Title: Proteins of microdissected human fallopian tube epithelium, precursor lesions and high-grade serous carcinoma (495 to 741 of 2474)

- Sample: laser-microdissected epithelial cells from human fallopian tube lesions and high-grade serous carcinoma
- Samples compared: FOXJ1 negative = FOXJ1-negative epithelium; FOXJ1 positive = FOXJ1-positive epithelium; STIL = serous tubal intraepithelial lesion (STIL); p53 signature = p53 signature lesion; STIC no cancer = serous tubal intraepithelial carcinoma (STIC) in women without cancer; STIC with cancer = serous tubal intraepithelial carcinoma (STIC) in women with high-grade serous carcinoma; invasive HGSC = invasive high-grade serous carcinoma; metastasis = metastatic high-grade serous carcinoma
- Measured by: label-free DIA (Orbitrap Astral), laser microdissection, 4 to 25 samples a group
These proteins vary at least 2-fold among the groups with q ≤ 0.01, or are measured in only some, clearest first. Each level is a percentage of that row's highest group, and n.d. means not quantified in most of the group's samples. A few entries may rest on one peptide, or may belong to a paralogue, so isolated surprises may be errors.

gene	description	FOXJ1 negative	FOXJ1 positive	STIL	p53 signature	STIC no cancer	STIC with cancer	invasive HGSC	metastasis
DNAI2	Dynein axonemal intermediate chain 2	28	100	n.d.	n.d.	n.d.	n.d.	n.d.	n.d.
NME2	Nucleoside diphosphate kinase B	60	35	57	60	84	100	83	84
DDX39A	ATP-dependent RNA helicase DDX39A	34	46	40	40	68	68	95	100
TOP1	DNA topoisomerase 1	50	38	64	53	71	100	91	96
LYPLA2	Acyl-protein thioesterase 2	64	31	73	100	98	73	77	85
H1-2	Histone H1.2	60	21	100	65	51	18	26	39
HMGCL	Hydroxymethylglutaryl-CoA lyase, mitochondrial	76	100	84	78	100	45	32	24
TNFAIP8L1	Tumor necrosis factor alpha-induced protein 8-like protein 1	26	100	n.d.	n.d.	n.d.	n.d.	n.d.	n.d.
LETM1	Mitochondrial proton/calcium exchanger protein	47	32	85	71	100	78	83	84
DPP7	Dipeptidyl peptidase 2	72	100	55	66	20	14	36	25
MOV10	Helicase MOV-10	72	37	83	100	84	100	84	72
CAT	Catalase	55	100	35	46	28	30	26	38
DNAAF1	Dynein axonemal assembly factor 1	35	100	n.d.	n.d.	n.d.	n.d.	n.d.	n.d.
LRBA	Lipopolysaccharide-responsive and beige-like anchor protein	51	100	36	49	34	44	35	30
EFHC2	EF-hand domain-containing family member C2	35	100	29	46	17	40	17	56
LMNB1	Lamin-B1	59	26	100	70	63	48	59	52
UTP14A	U3 small nucleolar RNA-associated protein 14 homolog A	54	34	85	47	89	77	100	76
DRC1	Dynein regulatory complex protein 1	32	100	n.d.	n.d.	n.d.	n.d.	n.d.	n.d.
ZDHHC13	Palmitoyltransferase ZDHHC13	50	100	37	28	62	30	28	42
ICOSLG	ICOS ligand	53	51	35	100	32	16	19	17
DDX50	ATP-dependent RNA helicase DDX50	46	37	59	41	69	74	100	72
PUS1	Pseudouridylate synthase 1 homolog	50	32	81	48	68	89	81	100
TTC5	Tetratricopeptide repeat protein 5	49	100	43	46	40	46	51	46
CEP350	Centrosome-associated protein 350	60	100	38	19	64	38	44	44
VCL	Vinculin	69	33	71	89	63	100	74	82
POGLUT1	Protein O-glucosyltransferase 1	65	33	100	67	53	91	83	70
UNC119B	Protein unc-119 homolog B	54	100	46	59	36	38	37	48
FN1	Fibronectin	13	9	14	9	9	16	32	100
GMPS	GMP synthase [glutamine-hydrolyzing]	55	41	57	54	75	78	79	100
VWA3B	von Willebrand factor A domain-containing protein 3B	44	100	n.d.	n.d.	n.d.	n.d.	n.d.	12
TBC1D1	TBC1 domain family member 1	91	100	61	56	49	45	25	32
UBQLN4	Ubiquilin-4	60	34	81	81	100	84	91	91
NAXE	NAD(P)H-hydrate epimerase	53	33	100	99	74	73	93	91
FKBP4	Peptidyl-prolyl cis-trans isomerase FKBP4	59	36	67	81	68	86	100	78
SCPEP1	Retinoid-inducible serine carboxypeptidase	42	100	32	40	22	22	26	23
URB1	Nucleolar pre-ribosomal-associated protein 1	53	34	81	63	79	81	100	78
IDH1	Isocitrate dehydrogenase [NADP] cytoplasmic	55	25	65	91	100	80	72	33
POMGNT2	Protein O-linked-mannose beta-1,4-N-acetylglucosaminyltransferase 2	70	92	100	69	42	42	52	33
CDHR3	Cadherin-related family member 3	33	100	n.d.	n.d.	n.d.	n.d.	n.d.	n.d.
P4HA1	Prolyl 4-hydroxylase subunit alpha-1	40	61	20	31	28	34	39	100
NACC1	Nucleus accumbens-associated protein 1	52	32	63	51	90	86	100	85
COASY	Bifunctional coenzyme A synthase	83	100	43	52	41	48	42	45
TMT1A	Thiol S-methyltransferase TMT1A	63	100	58	53	32	32	28	40
RP2	Protein XRP2	70	100	40	59	67	29	29	28
PPP5C	Serine/threonine-protein phosphatase 5	61	100	46	60	47	32	37	40
KIF2A	Kinesin-like protein KIF2A	51	100	35	41	39	36	37	51
MTA2	Metastasis-associated protein MTA2	53	40	61	64	70	78	75	100
PAFAH1B3	Platelet-activating factor acetylhydrolase IB subunit alpha1	43	31	67	57	91	64	100	88
WDR90	WD repeat-containing protein 90	46	100	28	24	34	49	42	31
UTP25	U3 small nucleolar RNA-associated protein 25 homolog	45	26	56	36	59	59	100	70
TPGS1	Tubulin polyglutamylase complex subunit 1	35	100	n.d.	25	n.d.	n.d.	n.d.	n.d.
DHRS7B	Dehydrogenase/reductase SDR family member 7B	67	100	39	41	43	41	39	42
POLR1G	DNA-directed RNA polymerase I subunit RPA34	44	25	64	55	59	77	80	100
GPI	Glucose-6-phosphate isomerase	60	31	80	74	65	76	100	83
NIPSNAP1	Protein NipSnap homolog 1	49	32	77	69	98	100	92	61
PTPRM	Receptor-type tyrosine-protein phosphatase mu	62	34	75	100	40	19	37	14
PTDSS1	Phosphatidylserine synthase 1	42	29	67	75	88	65	100	73
FHL1	Four and a half LIM domains protein 1	48	19	100	57	22	46	24	10
ABR	Active breakpoint cluster region-related protein	96	100	59	67	54	44	40	42
CAPG	Macrophage-capping protein	59	21	56	100	60	57	57	51
SPART	Spartin	70	100	49	41	33	39	42	36
ENO1	Alpha-enolase	53	27	73	57	60	45	74	100
COL6A3	Collagen alpha-3(VI) chain	62	28	45	100	10	11	52	24
KLC2	Kinesin light chain 2	56	100	39	55	50	42	31	44
ARPC5	Actin-related protein 2/3 complex subunit 5	85	39	94	100	100	93	80	78
NAMPT	Nicotinamide phosphoribosyltransferase	44	27	58	50	68	90	53	100
TM9SF1	Transmembrane 9 superfamily member 1	57	100	37	32	40	45	33	37
JPT1	Jupiter microtubule associated homolog 1	24	27	17	27	49	45	49	100
KCTD12	BTB/POZ domain-containing protein KCTD12	83	100	67	49	22	25	29	25
PDLIM5	PDZ and LIM domain protein 5	93	100	59	72	28	67	36	35
FBN1	Fibrillin-1	75	36	61	100	10	11	40	41
UCKL1	Uridine-cytidine kinase-like 1	71	100	62	51	45	43	43	37
MSLN	Mesothelin	44	16	74	82	100	78	85	78
ANXA6	Annexin A6	91	59	100	85	41	42	28	29
DCTPP1	dCTP pyrophosphatase 1	47	23	97	45	80	48	62	100
CFAP53	Cilia- and flagella-associated protein 53	30	100	n.d.	n.d.	n.d.	n.d.	n.d.	n.d.
POFUT1	GDP-fucose protein O-fucosyltransferase 1	61	30	91	100	72	73	88	93
ANK3	Ankyrin-3	93	100	100	89	68	47	41	38
LIMA1	LIM domain and actin-binding protein 1	100	79	39	72	36	38	29	34
COL18A1	Collagen alpha-1(XVIII) chain	100	33	80	79	34	21	47	34
C4orf33	UPF0462 protein C4orf33	52	100	38	31	31	31	34	14
PRDX5	Peroxiredoxin-5, mitochondrial	51	100	62	79	41	40	40	36
TLN1	Talin-1	88	41	85	94	79	94	100	80
RPS19BP1	Active regulator of SIRT1	57	33	74	42	80	77	100	64
TPM4	Tropomyosin alpha-4 chain	50	27	53	57	64	100	88	84
RPS27L	Ribosomal protein eS27-like	100	74	71	64	35	36	33	30
HEBP1	Heme-binding protein 1	57	32	69	88	68	69	100	93
CD44	CD44 antigen	72	39	29	100	41	17	17	20
CEP89	Centrosomal protein of 89 kDa	52	100	29	41	32	51	31	40
TSPAN15	Tetraspanin-15	94	100	30	82	56	41	37	24
TMF1	TATA element modulatory factor	65	100	41	61	41	47	41	44
RHEB	GTP-binding protein Rheb	50	38	61	67	97	89	94	100
EIF4EBP1	Eukaryotic translation initiation factor 4E-binding protein 1	19	17	24	45	37	31	66	100
IPO9	Importin-9	56	38	66	72	72	91	79	100
PTBP3	Polypyrimidine tract-binding protein 3	51	100	39	44	52	48	57	48
CFAP97	Cilia- and flagella-associated protein 97	52	100	33	44	29	24	29	22
SRPRA	Signal recognition particle receptor subunit alpha	67	38	85	86	75	100	57	82
NLRP2	NACHT, LRR and PYD domains-containing protein 2	15	17	n.d.	35	n.d.	100	54	89
TRIM2	Tripartite motif-containing protein 2	76	100	49	73	42	34	33	41
FCSK	L-fucose kinase	85	69	97	100	35	46	42	27
MTMR12	Myotubularin-related protein 12	70	100	47	78	55	49	35	38
CHD4	Chromodomain-helicase-DNA-binding protein 4	52	43	69	61	72	88	86	100
TOMM34	Mitochondrial import receptor subunit TOM34	55	100	57	54	43	40	44	34
OGFOD2	2-oxoglutarate and iron-dependent oxygenase domain-containing protein 2	42	100	29	45	36	30	30	36
DPP3	Dipeptidyl peptidase 3	33	24	35	42	64	47	73	100
PPAN	Suppressor of SWI4 1 homolog	53	30	77	59	73	95	91	100
EFCAB7	EF-hand calcium-binding domain-containing protein 7	44	100	25	48	n.d.	21	n.d.	n.d.
BSCL2	Seipin	47	100	37	39	39	40	37	42
GALC	Galactocerebrosidase	57	100	33	55	27	37	30	22
SPINT1	Kunitz-type protease inhibitor 1	55	34	59	80	95	100	83	82
DYNLT4	Dynein light chain Tctex-type 4	22	100	n.d.	n.d.	n.d.	n.d.	n.d.	n.d.
SPACA9	Sperm acrosome-associated protein 9	27	100	16	n.d.	n.d.	n.d.	n.d.	n.d.
NEK1	Serine/threonine-protein kinase Nek1	55	100	47	34	35	20	55	40
STBD1	Starch-binding domain-containing protein 1	79	100	53	42	37	30	41	29
ANXA2	Annexin A2	100	89	55	71	55	51	24	52
TUBA1A	Tubulin alpha-1A chain	59	100	47	59	59	48	42	43
FLOT2	Flotillin-2	100	98	74	82	69	47	39	27
MAGI3	Membrane-associated guanylate kinase, WW and PDZ domain-containing protein 3	39	100	33	38	47	54	24	26
SORBS2	Sorbin and SH3 domain-containing protein 2	64	81	85	100	27	26	25	24
BDH2	Dehydrogenase/reductase SDR family member 6	100	73	73	98	30	40	46	28
DNTTIP2	Deoxynucleotidyltransferase terminal-interacting protein 2	63	38	82	63	87	86	100	88
ALOX5AP	Arachidonate 5-lipoxygenase-activating protein	100	26	55	88	55	51	46	35
SUMF1	Formylglycine-generating enzyme	46	27	66	46	88	53	96	100
AK8	Adenylate kinase 8	30	100	n.d.	n.d.	n.d.	n.d.	n.d.	n.d.
NUDCD1	NudC domain-containing protein 1	38	41	43	57	93	73	100	67
ABCF1	ATP-binding cassette sub-family F member 1	57	37	59	71	68	100	65	84
IRGQ	Immunity-related GTPase family Q protein	24	19	22	25	34	34	46	100
NFU1	NFU1 iron-sulfur cluster scaffold homolog, mitochondrial	46	100	38	29	45	46	45	35
SHMT2	Serine hydroxymethyltransferase, mitochondrial	35	27	52	46	45	92	84	100
HSP90AA2P	Heat shock protein HSP 90-alpha A2	57	100	34	n.d.	n.d.	31	50	43
PITPNA	Phosphatidylinositol transfer protein alpha isoform	95	100	58	73	42	43	52	41
DTHD1	Death domain-containing protein 1	31	100	n.d.	n.d.	n.d.	n.d.	n.d.	n.d.
MICU2	Calcium uptake protein 2, mitochondrial	57	100	53	39	40	48	38	31
DNAJC7	DnaJ homolog subfamily C member 7	79	100	44	54	50	53	56	71
AUH	Methylglutaconyl-CoA hydratase, mitochondrial	77	75	99	100	43	49	40	22
GTPBP1	GTP-binding protein 1	82	100	53	44	40	40	41	38
CEP131	Centrosomal protein of 131 kDa	45	100	34	33	32	44	46	47
ZZEF1	Zinc finger ZZ-type and EF-hand domain-containing protein 1	79	100	44	34	46	52	42	57
FAM120B	Constitutive coactivator of peroxisome proliferator-activated receptor gamma	73	100	83	69	64	39	39	40
SET	Protein SET	61	38	66	53	76	70	87	100
SEPSECS	O-phosphoseryl-tRNA(Sec) selenium transferase	86	100	66	88	57	51	48	29
SERPINB1	Leukocyte elastase inhibitor	47	100	33	36	30	43	27	33
AP1M2	AP-1 complex subunit mu-2	77	100	52	56	42	60	56	50
AGL	Glycogen debranching enzyme	78	100	60	55	46	52	48	43
MAP9	Microtubule-associated protein 9	57	100	n.d.	34	34	n.d.	n.d.	28
KCTD1	BTB/POZ domain-containing protein KCTD1	46	100	38	50	80	41	46	24
CAB39L	Calcium-binding protein 39-like	65	100	35	36	32	50	35	27
CCDC57	Coiled-coil domain-containing protein 57	37	100	n.d.	13	51	48	33	48
BAK1	Bcl-2 homologous antagonist/killer	37	35	65	58	100	94	80	87
LIAT1	Protein LIAT1	46	100	n.d.	n.d.	n.d.	43	27	31
WDR74	WD repeat-containing protein 74	52	34	76	57	75	80	68	100
ALDH9A1	4-trimethylaminobutyraldehyde dehydrogenase	77	82	85	100	41	32	37	32
BSG	Basigin	31	26	76	62	100	68	100	96
WDR38	WD repeat-containing protein 38	24	100	n.d.	n.d.	n.d.	n.d.	n.d.	n.d.
HDGFL3	Hepatoma-derived growth factor-related protein 3	76	100	62	57	27	34	43	34
TCTN1	Tectonic-1	52	100	48	20	n.d.	33	86	45
CEP120	Centrosomal protein of 120 kDa	47	100	26	n.d.	18	28	59	38
C2orf81	Uncharacterized protein C2orf81	33	100	n.d.	n.d.	n.d.	n.d.	n.d.	n.d.
IDH3A	Isocitrate dehydrogenase [NAD] subunit alpha, mitochondrial	52	100	42	32	41	46	44	32
NOP14	Nucleolar protein 14	59	37	64	46	77	80	90	100
RPF2	Ribosome production factor 2 homolog	68	29	99	51	100	79	74	90
ADISSP	Adipose-secreted signaling protein	49	30	79	100	94	69	99	97
S100A11	Protein S100-A11	67	100	40	53	71	42	32	38
COL1A2	Collagen alpha-2(I) chain	93	29	49	79	11	12	100	44
TWF2	Twinfilin-2	74	33	69	100	79	68	65	78
PUM3	Pumilio homolog 3	64	41	79	59	93	84	78	100
ARFGEF3	Brefeldin A-inhibited guanine nucleotide-exchange protein 3	51	100	34	29	41	29	32	60
OPLAH	5-oxoprolinase	39	23	73	76	98	63	100	53
GATAD2B	Transcriptional repressor p66-beta	51	36	60	72	87	81	82	100
DNAH6	Dynein axonemal heavy chain 6	47	100	n.d.	n.d.	n.d.	n.d.	n.d.	25
DZIP1L	Cilium assembly protein DZIP1L	38	100	n.d.	n.d.	n.d.	n.d.	n.d.	21
AUP1	Lipid droplet-regulating VLDL assembly factor AUP1	58	39	69	73	55	92	80	100
IMPA1	Inositol monophosphatase 1	63	100	57	40	34	24	44	43
MTSS2	Protein MTSS 2	56	100	n.d.	53	n.d.	31	24	38
PACRG	Parkin coregulated gene protein	38	100	15	n.d.	n.d.	n.d.	n.d.	n.d.
PMM1	Phosphomannomutase 1	44	100	25	n.d.	n.d.	37	n.d.	48
IFT43	Intraflagellar transport protein 43 homolog	41	100	n.d.	n.d.	25	28	24	n.d.
RILPL1	RILP-like protein 1	69	100	46	48	28	43	34	48
TUBB6	Tubulin beta-6 chain	45	23	72	58	91	90	88	100
DPYSL3	Dihydropyrimidinase-related protein 3	32	15	47	38	63	93	100	55
ANXA1	Annexin A1	79	100	48	47	48	39	24	28
BRIX1	Ribosome biogenesis protein BRX1 homolog	62	38	84	58	83	83	83	100
GGTLC1	Glutathione hydrolase light chain 1	45	33	65	74	62	89	82	100
TRIP10	Cdc42-interacting protein 4	86	29	100	77	95	74	47	76
GFUS	GDP-L-fucose synthase	38	34	50	53	92	79	91	100
PIN1	Peptidyl-prolyl cis-trans isomerase NIMA-interacting 1	56	100	45	42	72	50	55	41
CEP290	Centrosomal protein of 290 kDa	45	100	54	34	48	40	45	29
KTN1	Kinectin	65	100	55	62	51	45	46	43
WDR75	WD repeat-containing protein 75	60	35	82	74	92	91	100	100
ALPL	Alkaline phosphatase, tissue-nonspecific isozyme	13	n.d.	5	15	100	28	26	14
LTC4S	Leukotriene C4 synthase	52	19	100	32	17	16	16	17
PLIN3	Perilipin-3	77	100	52	69	58	43	31	71
LRRC49	Leucine-rich repeat-containing protein 49	29	100	n.d.	n.d.	n.d.	n.d.	n.d.	n.d.
SURF1	Surfeit locus protein 1	57	100	40	38	31	40	49	49
RPS27	Small ribosomal subunit protein eS27	47	34	100	80	79	97	85	88
GNAQ	Guanine nucleotide-binding protein G(q) subunit alpha	82	100	54	69	48	41	52	32
APEX1	DNA repair nuclease/redox regulator APEX1	66	37	84	67	66	72	95	100
FAAH	Fatty-acid amide hydrolase 1	88	100	80	50	30	36	36	51
COL6A2	Collagen alpha-2(VI) chain	62	35	49	100	15	11	57	29
TRAPPC8	Trafficking protein particle complex subunit 8	66	100	52	61	56	50	38	44
ZFYVE16	Zinc finger FYVE domain-containing protein 16	71	100	53	64	51	40	30	43
GDI1	Rab GDP dissociation inhibitor alpha	64	100	58	35	40	32	44	41
MEPCE	7SK snRNA methylphosphate capping enzyme	42	35	56	47	65	97	77	100
DNAH10	Dynein axonemal heavy chain 10	37	100	n.d.	38	n.d.	64	35	30
KLHL14	Kelch-like protein 14	32	30	57	50	54	84	81	100
ACO2	Aconitate hydratase, mitochondrial	82	100	74	63	54	48	56	29
PPCS	Phosphopantothenate--cysteine ligase	24	35	13	23	43	60	64	100
RPP30	Ribonuclease P protein subunit p30	48	42	66	52	95	76	100	79
S100A4	Protein S100-A4	66	18	46	67	58	62	61	100
PEA15	Astrocytic phosphoprotein PEA-15	41	32	60	61	72	73	100	82
FGF2	Fibroblast growth factor 2	100	30	26	n.d.	n.d.	n.d.	n.d.	19
CPQ	Carboxypeptidase Q	100	76	71	83	71	36	46	24
ALDH7A1	Alpha-aminoadipic semialdehyde dehydrogenase	55	35	89	88	76	100	93	95
NHP2	H/ACA ribonucleoprotein complex subunit 2	75	36	100	59	68	64	92	76
MGAT5	Alpha-1,6-mannosylglycoprotein 6-beta-N-acetylglucosaminyltransferase A	n.d.	100	n.d.	n.d.	n.d.	34	54	22
EPB41L2	Band 4.1-like protein 2	57	28	44	100	44	12	15	11
TXNDC5	Thioredoxin domain-containing protein 5	61	37	76	81	69	100	69	96
DNAI7	Dynein axonemal intermediate chain 7	30	100	n.d.	n.d.	n.d.	n.d.	n.d.	n.d.
STMN2	Stathmin-2	19	17	49	53	100	58	61	99
CEPT1	Choline/ethanolaminephosphotransferase 1	100	94	91	75	62	48	33	51
PTPRC	Receptor-type tyrosine-protein phosphatase C	100	23	56	69	41	58	43	25
P4HTM	Transmembrane prolyl 4-hydroxylase	57	100	40	27	39	58	53	47
ACLY	ATP-citrate synthase	61	100	33	53	57	65	91	78
SCCPDH	Saccharopine dehydrogenase-like oxidoreductase	51	100	58	57	42	53	51	42
EMILIN1	EMILIN-1	69	29	48	100	17	15	39	26
APPL2	DCC-interacting protein 13-beta	60	100	37	48	43	47	45	40
FLII	Protein flightless-1 homolog	75	100	57	68	51	47	44	46
DPYSL2	Dihydropyrimidinase-related protein 2	64	100	69	94	38	24	25	23
LRRFIP1	Leucine-rich repeat flightless-interacting protein 1	85	100	72	85	62	40	46	47
FABP3	Fatty acid-binding protein, heart	33	14	100	91	75	60	42	27
DNAI1	Dynein axonemal intermediate chain 1	25	100	n.d.	42	30	53	n.d.	n.d.
WNK2	Serine/threonine-protein kinase WNK2	100	66	54	66	43	28	40	33
CFL1	Cofilin-1	65	40	75	91	100	63	70	82
SH3BGRL2	SH3 domain-binding glutamic acid-rich-like protein 2	75	100	57	98	72	49	49	30
ABHD10	Palmitoyl-protein thioesterase ABHD10, mitochondrial	64	100	68	64	53	58	59	33
GFOD2	Glucose-fructose oxidoreductase domain-containing protein 2	58	100	43	40	39	51	43	31
CDS1	Phosphatidate cytidylyltransferase 1	55	100	n.d.	61	20	67	26	41
DAPL1	Death-associated protein-like 1	49	10	100	68	16	31	37	19
RGS12	Regulator of G-protein signaling 12	69	100	49	62	54	45	40	47
NID1	Nidogen-1	100	40	55	60	25	25	27	28
ZNF688	Zinc finger protein 688	54	100	n.d.	n.d.	n.d.	34	n.d.	n.d.
EML4	Echinoderm microtubule-associated protein-like 4	59	35	79	74	82	100	87	92
HNRNPF	Heterogeneous nuclear ribonucleoprotein F	49	100	49	43	63	66	64	60
MTHFD1	C-1-tetrahydrofolate synthase, cytoplasmic	57	33	100	89	67	79	64	65
DDB2	DNA damage-binding protein 2	100	58	40	37	29	37	37	25
MLF2	Myeloid leukemia factor 2	48	100	31	45	41	43	32	37
CAPN2	Calpain-2 catalytic subunit	100	91	90	91	45	43	35	35